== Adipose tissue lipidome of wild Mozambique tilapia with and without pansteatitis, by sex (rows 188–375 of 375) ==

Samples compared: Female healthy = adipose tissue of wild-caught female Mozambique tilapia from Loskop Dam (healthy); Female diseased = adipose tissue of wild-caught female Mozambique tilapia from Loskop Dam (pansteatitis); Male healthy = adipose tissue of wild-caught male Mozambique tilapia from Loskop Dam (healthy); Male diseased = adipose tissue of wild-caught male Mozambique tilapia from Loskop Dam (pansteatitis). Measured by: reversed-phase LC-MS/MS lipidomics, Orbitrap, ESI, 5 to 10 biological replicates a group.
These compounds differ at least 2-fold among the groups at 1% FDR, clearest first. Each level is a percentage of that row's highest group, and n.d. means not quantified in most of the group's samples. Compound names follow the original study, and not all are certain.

TG 16:0_18:2_9:0;O: Female healthy = 29, Female diseased = 100, Male healthy = 13, Male diseased = 76; TG O-16:0_22:6_22:6: Female healthy = 29, Female diseased = 100, Male healthy = 13, Male diseased = 50; PC 15:0_16:0: Female healthy = 40, Female diseased = 100, Male healthy = 7, Male diseased = 48; TG 22:6;O6_16:0_18:1: Female healthy = 50, Female diseased = 100, Male healthy = 9, Male diseased = 87; TG 20:1_22:5_22:6: Female healthy = 33, Female diseased = 100, Male healthy = 13, Male diseased = 52; Cer 18:1;O2/14:0: Female healthy = 25, Female diseased = 66, Male healthy = 13, Male diseased = 100; TG 22:3_22:5_22:6: Female healthy = 34, Female diseased = 100, Male healthy = 14, Male diseased = 53; TG 20:2_22:6_22:6: Female healthy = 37, Female diseased = 100, Male healthy = 12, Male diseased = 64; PC 16:0_18:0: Female healthy = 33, Female diseased = 96, Male healthy = 12, Male diseased = 100; PC O-20:1_16:0: Female healthy = 9, Female diseased = 39, Male healthy = 12, Male diseased = 100; TG 20:0_22:1_24:1: Female healthy = 32, Female diseased = 100, Male healthy = 12, Male diseased = 39; DG 20:2_22:6: Female healthy = 19, Female diseased = 100, Male healthy = 4, Male diseased = 33; TG 20:0_22:5_24:0: Female healthy = 27, Female diseased = 100, Male healthy = 13, Male diseased = 42; TG 22:6;O4_16:1_18:4: Female healthy = 34, Female diseased = 100, Male healthy = 7, Male diseased = 50; TG 22:3_22:4_22:4: Female healthy = 38, Female diseased = 100, Male healthy = 17, Male diseased = 90; TG 18:1_18:1_9:1;O: Female healthy = 39, Female diseased = 100, Male healthy = 12, Male diseased = 61.
PC 18:0_18:1: Female healthy = 18, Female diseased = 58, Male healthy = 9, Male diseased = 100; TG 18:1_22:2_24:1: Female healthy = 41, Female diseased = 100, Male healthy = 15, Male diseased = 48; PI 36:4: Female healthy = 26, Female diseased = 100, Male healthy = 9, Male diseased = 56; PS 36:1: Female healthy = 10, Female diseased = 29, Male healthy = 8, Male diseased = 100; TG 20:5;O6_16:0_16:0: Female healthy = 24, Female diseased = 69, Male healthy = 9, Male diseased = 100; PC 18:0_22:5: Female healthy = 33, Female diseased = 74, Male healthy = 13, Male diseased = 100; PC P-16:1_22:6: Female healthy = 11, Female diseased = 34, Male healthy = 10, Male diseased = 100; TG 22:6;O4_18:1_18:1: Female healthy = 34, Female diseased = 100, Male healthy = 10, Male diseased = 53; LPC 17:0: Female healthy = 54, Female diseased = 100, Male healthy = 8, Male diseased = 79; PC 22:6_22:6: Female healthy = 14, Female diseased = 52, Male healthy = 9, Male diseased = 100; LPC 22:6: Female healthy = 41, Female diseased = 78, Male healthy = 8, Male diseased = 100; SM 18:1;O2/24:1: Female healthy = 14, Female diseased = 42, Male healthy = 9, Male diseased = 100; PE P-18:1_22:6: Female healthy = 17, Female diseased = 62, Male healthy = 12, Male diseased = 100; LPC 18:2: Female healthy = 24, Female diseased = 100, Male healthy = 10, Male diseased = 75; PC P-16:0_16:1: Female healthy = 24, Female diseased = 42, Male healthy = 11, Male diseased = 100; TG 22:6;O4_16:0_18:4: Female healthy = 36, Female diseased = 100, Male healthy = 7, Male diseased = 59.
DG 16:1_22:5: Female healthy = 34, Female diseased = 100, Male healthy = 5, Male diseased = 19; TG 20:2_22:5_22:6: Female healthy = 32, Female diseased = 100, Male healthy = 13, Male diseased = 50; PS 38:5: Female healthy = 27, Female diseased = 50, Male healthy = 13, Male diseased = 100; SM 18:1;O2/20:0: Female healthy = 8, Female diseased = 24, Male healthy = 8, Male diseased = 100; LPE 22:6: Female healthy = 31, Female diseased = 67, Male healthy = 12, Male diseased = 100; DMPE 16:0_22:6: Female healthy = 34, Female diseased = 90, Male healthy = 16, Male diseased = 100; TG 20:5;O2_16:0_16:1: Female healthy = 32, Female diseased = 100, Male healthy = 10, Male diseased = 50; TG 20:5;O4_16:0_18:4: Female healthy = 35, Female diseased = 100, Male healthy = 8, Male diseased = 59; LPC 20:1: Female healthy = 59, Female diseased = 100, Male healthy = 8, Male diseased = 84; TG 18:1_22:5_24:0: Female healthy = 63, Female diseased = 100, Male healthy = 20, Male diseased = 98; TG 22:6;O4_14:0_16:1: Female healthy = 42, Female diseased = 100, Male healthy = 7, Male diseased = 61; TG 16:1_16:1_22:6;O2: Female healthy = 32, Female diseased = 100, Male healthy = 10, Male diseased = 47; SM 18:1;O2/14:0: Female healthy = 21, Female diseased = 47, Male healthy = 11, Male diseased = 100; DG 22:5_22:6: Female healthy = 40, Female diseased = 100, Male healthy = 6, Male diseased = 23; PC O-16:0_16:0: Female healthy = 20, Female diseased = 93, Male healthy = 11, Male diseased = 100; TG 18:1;O2_18:1;O2_20:4: Female healthy = 55, Female diseased = 100, Male healthy = 9, Male diseased = 59.
TG 22:6;O6_16:0_18:4: Female healthy = 35, Female diseased = 100, Male healthy = 8, Male diseased = 48; LPE 18:1: Female healthy = 38, Female diseased = 100, Male healthy = 10, Male diseased = 53; TG 18:0_18:4_20:4;O2: Female healthy = 54, Female diseased = 100, Male healthy = 14, Male diseased = 61; TG 22:6;O4_16:0_18:3: Female healthy = 35, Female diseased = 100, Male healthy = 8, Male diseased = 62; TG 14:0_22:6_22:6;O: Female healthy = 33, Female diseased = 100, Male healthy = 13, Male diseased = 33; PC 16:0_22:5: Female healthy = 39, Female diseased = 76, Male healthy = 16, Male diseased = 100; TG 22:6;O4_16:0_18:2: Female healthy = 23, Female diseased = 100, Male healthy = 9, Male diseased = 46; DG 22:4_22:5: Female healthy = 33, Female diseased = 100, Male healthy = 5, Male diseased = 29; TG 22:6;O4_14:0_22:5: Female healthy = 37, Female diseased = 100, Male healthy = 8, Male diseased = 66; PE P-16:0_20:4: Female healthy = 17, Female diseased = 69, Male healthy = 14, Male diseased = 100; TG 16:0_16:0_22:5;O4: Female healthy = 38, Female diseased = 100, Male healthy = 10, Male diseased = 61; TG 20:4_22:4_22:4: Female healthy = 38, Female diseased = 100, Male healthy = 15, Male diseased = 54; LPC 18:3: Female healthy = 21, Female diseased = 100, Male healthy = 10, Male diseased = 66; TG 18:1_18:1_18:2;O2: Female healthy = 49, Female diseased = 100, Male healthy = 13, Male diseased = 53; TG 22:6;O4_16:0_18:1: Female healthy = 45, Female diseased = 100, Male healthy = 11, Male diseased = 65; PC P-16:0_22:6: Female healthy = 19, Female diseased = 51, Male healthy = 13, Male diseased = 100.
TG 18:3;O2_16:0_18:4: Female healthy = 39, Female diseased = 100, Male healthy = 10, Male diseased = 57; DG 20:0_22:5: Female healthy = 28, Female diseased = 100, Male healthy = 6, Male diseased = 24; PC P-16:0_18:4: Female healthy = 18, Female diseased = 52, Male healthy = 12, Male diseased = 100; PC 18:1_20:3: Female healthy = 33, Female diseased = 100, Male healthy = 5, Male diseased = 22; TG 20:5;O2_16:0_16:0: Female healthy = 59, Female diseased = 100, Male healthy = 13, Male diseased = 55; TG 22:5;O6_14:0_18:1: Female healthy = 48, Female diseased = 100, Male healthy = 10, Male diseased = 54; TG 18:1;O2_18:1;O2_22:6: Female healthy = 35, Female diseased = 100, Male healthy = 10, Male diseased = 54; TG 18:1_18:1_22:5;O4: Female healthy = 45, Female diseased = 100, Male healthy = 13, Male diseased = 59; TG 16:0_16:0_6:0;O2: Female healthy = 27, Female diseased = 100, Male healthy = 10, Male diseased = 94; TG 20:4;O2_16:0_16:1: Female healthy = 52, Female diseased = 100, Male healthy = 14, Male diseased = 68; TG 16:0_18:1_22:5;O4: Female healthy = 48, Female diseased = 100, Male healthy = 13, Male diseased = 58; TG 18:1;O2_18:1;O2_18:1: Female healthy = 29, Female diseased = 100, Male healthy = 13, Male diseased = 57; TG 14:0_16:0_18:0: Female healthy = 100, Female diseased = 6, Male healthy = 42, Male diseased = 6; PE 18:0_18:1: Female healthy = 26, Female diseased = 47, Male healthy = 15, Male diseased = 100; PE 40:5: Female healthy = 31, Female diseased = 89, Male healthy = 17, Male diseased = 100; TG 22:6;O4_18:4_18:4: Female healthy = 23, Female diseased = 100, Male healthy = 9, Male diseased = 64.
PE P-16:0_22:5: Female healthy = 29, Female diseased = 81, Male healthy = 14, Male diseased = 100; Cer 18:1;O2/24:1: Female healthy = 26, Female diseased = 58, Male healthy = 17, Male diseased = 100; PC 20:0_22:6: Female healthy = 15, Female diseased = 44, Male healthy = 15, Male diseased = 100; PC O-18:1_22:6: Female healthy = 19, Female diseased = 66, Male healthy = 13, Male diseased = 100; TG 18:1_23:0_24:0: Female healthy = 30, Female diseased = 100, Male healthy = 16, Male diseased = 38; DG 20:3_22:5: Female healthy = 45, Female diseased = 100, Male healthy = 9, Male diseased = 26; TG 18:1_24:0_24:0: Female healthy = 31, Female diseased = 100, Male healthy = 16, Male diseased = 46; DG 20:1_22:6: Female healthy = 25, Female diseased = 100, Male healthy = 6, Male diseased = 30; PE 16:0_20:5: Female healthy = 25, Female diseased = 72, Male healthy = 18, Male diseased = 100; PE P-18:0_22:6: Female healthy = 31, Female diseased = 83, Male healthy = 16, Male diseased = 100; PE 18:0_20:4: Female healthy = 31, Female diseased = 75, Male healthy = 16, Male diseased = 100; DG 20:4_22:5: Female healthy = 47, Female diseased = 100, Male healthy = 9, Male diseased = 31; DG 18:1_22:5: Female healthy = 44, Female diseased = 100, Male healthy = 5, Male diseased = 22; PE 16:0_22:6: Female healthy = 28, Female diseased = 79, Male healthy = 20, Male diseased = 100; TG 22:6;O4_14:0_16:0: Female healthy = 46, Female diseased = 100, Male healthy = 17, Male diseased = 82; SM 16:1;O2/24:1: Female healthy = 14, Female diseased = 62, Male healthy = 14, Male diseased = 100.
PS 18:0_20:5: Female healthy = 23, Female diseased = 44, Male healthy = 15, Male diseased = 100; PC 16:0_20:5: Female healthy = 31, Female diseased = 59, Male healthy = 18, Male diseased = 100; TG 14:0_16:0_9:0;O: Female healthy = 37, Female diseased = 83, Male healthy = 21, Male diseased = 100; TG 22:6_22:6_24:1: Female healthy = 31, Female diseased = 100, Male healthy = 19, Male diseased = 41; TG 16:0_24:0_24:1: Female healthy = 32, Female diseased = 100, Male healthy = 22, Male diseased = 49; SM 19:0;O2/18:1: Female healthy = 14, Female diseased = 51, Male healthy = 13, Male diseased = 100; PE O-18:0_22:6: Female healthy = 30, Female diseased = 75, Male healthy = 24, Male diseased = 100; TG 18:3;O2_16:1_18:4: Female healthy = 69, Female diseased = 100, Male healthy = 13, Male diseased = 60; DG 20:3_22:6: Female healthy = 42, Female diseased = 100, Male healthy = 8, Male diseased = 27; DG 18:2_22:5: Female healthy = 45, Female diseased = 100, Male healthy = 8, Male diseased = 30; TG 18:3;O2_16:0_18:2: Female healthy = 53, Female diseased = 100, Male healthy = 15, Male diseased = 58; PC 18:1_22:5: Female healthy = 33, Female diseased = 92, Male healthy = 19, Male diseased = 100; LPC 22:0: Female healthy = 56, Female diseased = 99, Male healthy = 16, Male diseased = 100; PC O-16:1_16:0: Female healthy = 28, Female diseased = 75, Male healthy = 16, Male diseased = 100; PC O-16:0_22:6: Female healthy = 34, Female diseased = 78, Male healthy = 20, Male diseased = 100; DG 16:0_22:5: Female healthy = 52, Female diseased = 100, Male healthy = 6, Male diseased = 25.
TG 18:1_18:4_18:2;O4: Female healthy = 36, Female diseased = 100, Male healthy = 15, Male diseased = 41; PC P-18:1_22:5: Female healthy = 35, Female diseased = 66, Male healthy = 19, Male diseased = 100; DG 22:1_22:6: Female healthy = 26, Female diseased = 100, Male healthy = 8, Male diseased = 32; SM 18:1;O2/23:0: Female healthy = 20, Female diseased = 55, Male healthy = 15, Male diseased = 100; PS 40:4: Female healthy = 27, Female diseased = 71, Male healthy = 16, Male diseased = 100; PG 22:6_22:6: Female healthy = 13, Female diseased = 34, Male healthy = 13, Male diseased = 100; LPC 24:0: Female healthy = 64, Female diseased = 93, Male healthy = 18, Male diseased = 100; PE 16:0_22:5: Female healthy = 31, Female diseased = 72, Male healthy = 22, Male diseased = 100; PC 16:0_20:4: Female healthy = 37, Female diseased = 78, Male healthy = 22, Male diseased = 100; TG 18:3;O2_16:0_16:1: Female healthy = 55, Female diseased = 100, Male healthy = 14, Male diseased = 71; SM 18:1;O2/24:0: Female healthy = 26, Female diseased = 57, Male healthy = 17, Male diseased = 100; PI 18:0_20:4: Female healthy = 26, Female diseased = 65, Male healthy = 19, Male diseased = 100; PC O-16:0_18:1: Female healthy = 24, Female diseased = 74, Male healthy = 17, Male diseased = 100; PC 15:0_22:6: Female healthy = 30, Female diseased = 64, Male healthy = 19, Male diseased = 100; PC 16:0_20:3: Female healthy = 28, Female diseased = 61, Male healthy = 21, Male diseased = 100; PS 16:0_18:1: Female healthy = 9, Female diseased = 39, Male healthy = 17, Male diseased = 100.
PC 14:0_20:5: Female healthy = 34, Female diseased = 74, Male healthy = 24, Male diseased = 100; PE 18:0_20:5: Female healthy = 29, Female diseased = 65, Male healthy = 23, Male diseased = 100; PS 16:0_22:6: Female healthy = 26, Female diseased = 56, Male healthy = 21, Male diseased = 100; DG 20:1_20:4: Female healthy = 39, Female diseased = 100, Male healthy = 9, Male diseased = 24; PC O-16:0_18:4: Female healthy = 42, Female diseased = 93, Male healthy = 24, Male diseased = 100; PI 20:1_20:4: Female healthy = 18, Female diseased = 45, Male healthy = 17, Male diseased = 100; CAR 13:0: Female healthy = 19, Female diseased = 50, Male healthy = 18, Male diseased = 100; DG 18:1_18:4: Female healthy = 51, Female diseased = 100, Male healthy = 9, Male diseased = 29; SM 20:0;O2/18:1: Female healthy = 18, Female diseased = 59, Male healthy = 19, Male diseased = 100; DG 18:4_22:5: Female healthy = 52, Female diseased = 100, Male healthy = 11, Male diseased = 36; SM 18:1;O2/22:3: Female healthy = 13, Female diseased = 41, Male healthy = 20, Male diseased = 100; TG O-16:1_18:0_18:1: Female healthy = 32, Female diseased = 100, Male healthy = 26, Male diseased = 71; MMPE 17:1_22:5: Female healthy = 35, Female diseased = 97, Male healthy = 28, Male diseased = 100; DG 18:3_22:5: Female healthy = 54, Female diseased = 100, Male healthy = 11, Male diseased = 39; PE 38:3: Female healthy = 32, Female diseased = 100, Male healthy = 21, Male diseased = 95; TG 20:4;O4_14:0_16:0: Female healthy = 59, Female diseased = 100, Male healthy = 17, Male diseased = 91.
DG 18:0_22:5: Female healthy = 50, Female diseased = 100, Male healthy = 9, Male diseased = 31; PC O-16:1_22:6: Female healthy = 22, Female diseased = 54, Male healthy = 22, Male diseased = 100; DG 22:6_22:6: Female healthy = 49, Female diseased = 100, Male healthy = 15, Male diseased = 39; DG 14:0_22:6: Female healthy = 47, Female diseased = 100, Male healthy = 9, Male diseased = 26; PG 38:6: Female healthy = 17, Female diseased = 45, Male healthy = 16, Male diseased = 100; PS 18:0_22:5: Female healthy = 27, Female diseased = 80, Male healthy = 20, Male diseased = 100; GlcCer 18:1;O2/24:4: Female healthy = 39, Female diseased = 90, Male healthy = 31, Male diseased = 100; DG 20:5_22:5: Female healthy = 44, Female diseased = 100, Male healthy = 13, Male diseased = 48; SM 40:2: Female healthy = 25, Female diseased = 62, Male healthy = 21, Male diseased = 100; PC 16:0_16:1: Female healthy = 40, Female diseased = 68, Male healthy = 24, Male diseased = 100; PE 18:1_22:6: Female healthy = 30, Female diseased = 72, Male healthy = 28, Male diseased = 100; TG O-16:0_18:0_18:1: Female healthy = 38, Female diseased = 100, Male healthy = 23, Male diseased = 88; PS 18:0_22:6: Female healthy = 44, Female diseased = 97, Male healthy = 31, Male diseased = 100; DG 16:1_22:6: Female healthy = 73, Female diseased = 100, Male healthy = 12, Male diseased = 28; PC 16:1_18:1: Female healthy = 43, Female diseased = 61, Male healthy = 23, Male diseased = 100; PE 18:0_22:5: Female healthy = 36, Female diseased = 75, Male healthy = 25, Male diseased = 100.
PC O-16:1_16:1: Female healthy = 33, Female diseased = 58, Male healthy = 28, Male diseased = 100; PC 18:1_14:3: Female healthy = 50, Female diseased = 58, Male healthy = 29, Male diseased = 100; PC 16:0_18:2: Female healthy = 40, Female diseased = 76, Male healthy = 31, Male diseased = 100; LPC 28:0: Female healthy = 33, Female diseased = 34, Male healthy = 24, Male diseased = 100; DG 16:0_22:6: Female healthy = 75, Female diseased = 100, Male healthy = 13, Male diseased = 40; DG 17:1_22:6: Female healthy = 75, Female diseased = 100, Male healthy = 17, Male diseased = 42; LPC 16:1;O2: Female healthy = 33, Female diseased = 100, Male healthy = 19, Male diseased = 34; DG 20:0_22:6: Female healthy = 45, Female diseased = 100, Male healthy = 14, Male diseased = 38; DG 16:1_20:5: Female healthy = 79, Female diseased = 100, Male healthy = 16, Male diseased = 39; PC O-16:0_22:5: Female healthy = 43, Female diseased = 74, Male healthy = 26, Male diseased = 100; PC 16:1_18:2: Female healthy = 33, Female diseased = 58, Male healthy = 25, Male diseased = 100; GlcCer 18:1;O2/22:0: Female healthy = 29, Female diseased = 100, Male healthy = 28, Male diseased = 87; DG 18:3_20:5: Female healthy = 78, Female diseased = 100, Male healthy = 17, Male diseased = 53; PE 32:0: Female healthy = 37, Female diseased = 59, Male healthy = 30, Male diseased = 100; GlcCer 18:1;O2/23:1: Female healthy = 30, Female diseased = 100, Male healthy = 40, Male diseased = 97; PE 40:8: Female healthy = 31, Female diseased = 62, Male healthy = 36, Male diseased = 100.
TG 16:0_22:5_20:3;O: Female healthy = 83, Female diseased = 100, Male healthy = 39, Male diseased = 45; PI 18:0_22:6: Female healthy = 19, Female diseased = 44, Male healthy = 27, Male diseased = 100; PC 18:1_18:1: Female healthy = 52, Female diseased = 67, Male healthy = 31, Male diseased = 100; TG 15:0_22:6_22:6: Female healthy = 100, Female diseased = 98, Male healthy = 44, Male diseased = 53; TG 22:6_22:6_20:3;O: Female healthy = 72, Female diseased = 100, Male healthy = 39, Male diseased = 38; PC 16:1_16:1: Female healthy = 60, Female diseased = 51, Male healthy = 22, Male diseased = 100; LPC 20:3: Female healthy = 32, Female diseased = 94, Male healthy = 43, Male diseased = 100; PI 16:0_22:6: Female healthy = 33, Female diseased = 41, Male healthy = 29, Male diseased = 100; PE 44:12: Female healthy = 36, Female diseased = 59, Male healthy = 32, Male diseased = 100; TG 22:4;O_22:5;O_16:1: Female healthy = 79, Female diseased = 100, Male healthy = 37, Male diseased = 42; PE 42:10: Female healthy = 40, Female diseased = 63, Male healthy = 51, Male diseased = 100; TG 20:5_20:5_20:3;O: Female healthy = 57, Female diseased = 100, Male healthy = 41, Male diseased = 46.